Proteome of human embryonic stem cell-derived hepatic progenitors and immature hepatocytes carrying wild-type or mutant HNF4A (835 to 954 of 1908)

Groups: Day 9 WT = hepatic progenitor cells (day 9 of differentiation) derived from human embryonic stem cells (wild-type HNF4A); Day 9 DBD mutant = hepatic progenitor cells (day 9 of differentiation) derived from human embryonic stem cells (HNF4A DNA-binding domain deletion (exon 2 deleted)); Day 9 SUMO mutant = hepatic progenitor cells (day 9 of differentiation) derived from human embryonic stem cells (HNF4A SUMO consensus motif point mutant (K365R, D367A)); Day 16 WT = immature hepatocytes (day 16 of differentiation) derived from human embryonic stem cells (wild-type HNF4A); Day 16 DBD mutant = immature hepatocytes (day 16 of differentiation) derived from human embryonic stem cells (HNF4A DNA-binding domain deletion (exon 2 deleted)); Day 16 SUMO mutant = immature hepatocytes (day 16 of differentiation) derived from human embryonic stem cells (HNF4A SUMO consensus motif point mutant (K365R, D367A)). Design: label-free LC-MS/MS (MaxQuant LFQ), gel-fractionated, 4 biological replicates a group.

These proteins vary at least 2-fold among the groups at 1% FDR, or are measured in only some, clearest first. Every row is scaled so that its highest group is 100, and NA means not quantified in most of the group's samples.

| gene name | Day 9 WT | Day 9 DBD mutant | Day 9 SUMO mutant | Day 16 WT | Day 16 DBD mutant | Day 16 SUMO mutant |
| --- | --- | --- | --- | --- | --- | --- |
| HSPB8 | 32 | 22 | 45 | 73 | 100 | 93 |
| ALDH3A2 | 43 | 31 | 49 | 100 | 55 | 79 |
| PSMB5 | 85 | 100 | 86 | 46 | 86 | 60 |
| TMPO | 36 | 100 | 63 | 63 | 72 | 55 |
| POLR2H | 70 | 100 | 86 | 46 | 64 | 51 |
| PHB1 | 39 | 45 | 31 | 100 | 64 | 35 |
| UBAP2L | 86 | 100 | 42 | 24 | 53 | 49 |
| GDI1 | 38 | 76 | 55 | 46 | 100 | 59 |
| EIF3M | 74 | 73 | 100 | 38 | 66 | 48 |
| EIF4H | 94 | 100 | 85 | 43 | 91 | 48 |
| SSBP3/SSBP2/SSBP4 | NA | 100 | 22 | NA | NA | NA |
| PDIA3 | 100 | 48 | 79 | 98 | 53 | 74 |
| RBM26 | 55 | 100 | 21 | 32 | 42 | 25 |
| MOCS2 | 65 | 100 | 75 | 28 | 56 | 48 |
| BASP1 | 26 | 92 | 34 | 73 | 100 | 84 |
| CBFB | 60 | 94 | 68 | 38 | 100 | 49 |
| SMPDL3A | NA | NA | NA | 100 | 26 | 90 |
| MIEN1 | 42 | 51 | 31 | 59 | 100 | 73 |
| HOOK3 | 74 | 40 | 55 | 98 | 65 | 100 |
| VASP | 37 | 65 | 43 | 73 | 76 | 100 |
| ACLY | 72 | 59 | 100 | 34 | 37 | 42 |
| CLTA | 46 | 40 | 28 | 93 | 82 | 100 |
| ANP32E | 52 | 100 | 50 | 27 | 47 | 30 |
| MGMT | 55 | 72 | NA | 100 | 40 | 35 |
| BTF3L4 | 51 | 82 | 38 | 67 | 100 | 70 |
| RAP1B/RAP1BL | 63 | 32 | 65 | 100 | 50 | 81 |
| ENPP1 | 100 | 55 | 56 | 25 | 49 | 65 |
| ABCF1 | 95 | 56 | 100 | 23 | 45 | 44 |
| YWHAE | 72 | 100 | 77 | 43 | 81 | 58 |
| DDB1 | 81 | 100 | 71 | 51 | 55 | 45 |
| SMARCA4 | 63 | 100 | 60 | 42 | 58 | 54 |
| CACYBP | 75 | 100 | 79 | 41 | 76 | 47 |
| CYCS | 54 | 34 | 46 | 100 | 61 | 71 |
| SEC31A | 100 | 57 | 65 | 44 | 39 | 43 |
| VAMP8 | 36 | 54 | 28 | 72 | 100 | 59 |
| NDUFS1 | 82 | 46 | 67 | 100 | 38 | 66 |
| MIA3 | 100 | 62 | 87 | 95 | 44 | 76 |
| MAOB | 46 | NA | 32 | 100 | NA | 35 |
| DNASE2 | 26 | 36 | 19 | 76 | 69 | 100 |
| TMED5 | 43 | 35 | 43 | 100 | 74 | 49 |
| NADK2 | 37 | 64 | 42 | 100 | 77 | 82 |
| PPP1R14A | NA | NA | NA | 46 | 17 | 100 |
| CALM2 | 48 | 38 | 24 | 96 | 100 | 78 |
| AP1S1 | 51 | 34 | 66 | 88 | 76 | 100 |
| DDX3X/DDX3Y | 74 | 78 | 100 | 29 | 30 | 31 |
| MYO1B | 43 | 100 | 31 | 39 | 30 | 54 |
| POLR2A | 63 | 100 | 67 | 38 | 70 | 55 |
| TUBB4B | 68 | 100 | 83 | 41 | 74 | 66 |
| PTMA | 63 | 100 | 30 | 43 | 53 | 56 |
| LLGL2 | 55 | 100 | 55 | 38 | 88 | 44 |
| SNCA | 94 | 100 | 70 | 33 | 41 | 45 |
| MIF | 23 | 54 | 35 | 45 | 100 | 59 |
| GGCT | 45 | 51 | 44 | 52 | 100 | 48 |
| COPE | 100 | 61 | 94 | 46 | 56 | 51 |
| SLC3A2 | 41 | 72 | 47 | 60 | 100 | 59 |
| GSTA4 | 87 | 100 | 72 | 23 | NA | 16 |
| MYG1 | 62 | 100 | 60 | 41 | 80 | 50 |
| GOLGA4 | 81 | 39 | 100 | 99 | 67 | 89 |
| HDDC3 | 36 | 83 | 46 | 69 | 100 | 97 |
| VIM | 50 | 28 | 100 | 35 | 99 | 35 |
| RPL27A | 67 | 59 | 100 | 22 | 28 | 29 |
| CCAR2 | 30 | 100 | 32 | 46 | 49 | 54 |
| BCCIP | 57 | 100 | 57 | NA | 43 | 20 |
| ATXN10 | 76 | 100 | 84 | 44 | 62 | 51 |
| YKT6 | 48 | 75 | 69 | 36 | 100 | 54 |
| ATP5MK | 59 | 38 | 57 | 100 | 41 | 71 |
| ERAP1 | 51 | 34 | 28 | 100 | 35 | 54 |
| NUDT5 | 84 | 100 | 73 | 45 | 87 | 60 |
| WDR77 | 68 | 100 | 80 | 36 | 82 | 49 |
| PPT1 | 71 | 62 | 40 | 70 | 61 | 100 |
| SARG | NA | 37 | 39 | 99 | 72 | 100 |
| LAMTOR3 | 35 | 36 | 34 | 100 | 54 | 93 |
| ATP5PB | 63 | 41 | 69 | 100 | 49 | 70 |
| CLPP | 47 | 36 | 47 | 100 | 63 | 100 |
| ANO10 | 32 | 77 | 63 | 51 | 100 | 38 |
| TM9SF2 | 100 | 43 | 88 | 71 | 43 | 44 |
| RPS5 | 100 | 80 | 94 | 32 | 49 | 47 |
| PCBP1 | 88 | 100 | 90 | 44 | 60 | 63 |
| PRDX4 | 47 | 35 | 54 | 100 | 47 | 62 |
| PRDX5 | 51 | 59 | 41 | 95 | 71 | 100 |
| CRYZ | 62 | 55 | 48 | 100 | 81 | 83 |
| INPPL1 | 53 | 100 | 71 | 35 | 38 | 15 |
| FH | 45 | 30 | 37 | 100 | 50 | 49 |
| FMC1 | 43 | 26 | 44 | 100 | 45 | 48 |
| ORMDL3 | 70 | 54 | 100 | 50 | 32 | 55 |
| KLC1 | 42 | 100 | 33 | 45 | 85 | 61 |
| TES | 29 | 50 | 34 | 50 | 100 | 75 |
| NDUFB5 | 83 | 41 | 61 | 100 | 34 | 39 |
| CYP2S1 | 24 | 14 | 26 | 28 | 100 | 28 |
| SAE1 | 47 | 100 | 64 | 42 | 84 | 51 |
| LIMA1 | 39 | 36 | 40 | 79 | 78 | 100 |
| RALY | 100 | 84 | 81 | 48 | 41 | 93 |
| ACTR3 | 43 | 57 | 42 | 73 | 86 | 100 |
| LANCL1 | 59 | 100 | 60 | 34 | 49 | 57 |
| MAPRE1 | 60 | 92 | 100 | 43 | 83 | 91 |
| CTSZ | 52 | 48 | 36 | 100 | 67 | 99 |
| RIDA | 100 | 72 | 94 | 68 | 40 | 60 |
| TMED4 | 49 | 30 | 58 | 100 | 55 | 41 |
| LARS2 | 59 | 40 | 60 | 100 | 49 | 89 |
| MRRF | 46 | 39 | 45 | 100 | 78 | 79 |
| SLC6A6 | 38 | 100 | 74 | 51 | 32 | 41 |
| NUCB1 | 100 | 66 | 68 | 83 | 44 | 69 |
| TALDO1 | 44 | 63 | 68 | 62 | 100 | 64 |
| PAFAH1B3 | 48 | 100 | 53 | 38 | 85 | 73 |
| GBE1 | 33 | 38 | 34 | 51 | 100 | 47 |
| CLPTM1 | 100 | 46 | 90 | 84 | 60 | 51 |
| TCERG1 | 70 | 100 | 79 | 43 | 47 | 36 |
| SLCO2A1 | NA | 100 | 27 | NA | 27 | NA |
| NEDD4L | 28 | 100 | 71 | 48 | 66 | 69 |
| HDLBP | 82 | 55 | 100 | 55 | 22 | 49 |
| PYCR2 | 32 | NA | 30 | 100 | 28 | 77 |
| ARL1 | 67 | 51 | 100 | 45 | 37 | 43 |
| MRC2 | 61 | 89 | 100 | 30 | 71 | 76 |
| NUDT16L1 | 66 | 93 | 100 | 46 | 47 | 47 |
| SLC25A3 | 46 | 39 | 47 | 100 | 80 | 72 |
| CAST | 23 | 46 | NA | 51 | 100 | 60 |
| RPS20 | 88 | 73 | 100 | 41 | 47 | 50 |
| SBNO1 | 77 | 100 | 73 | 42 | 53 | 44 |
| CA2 | 100 | 67 | 98 | 53 | 55 | 49 |
| CIRBP | 70 | 100 | 66 | 28 | 43 | 65 |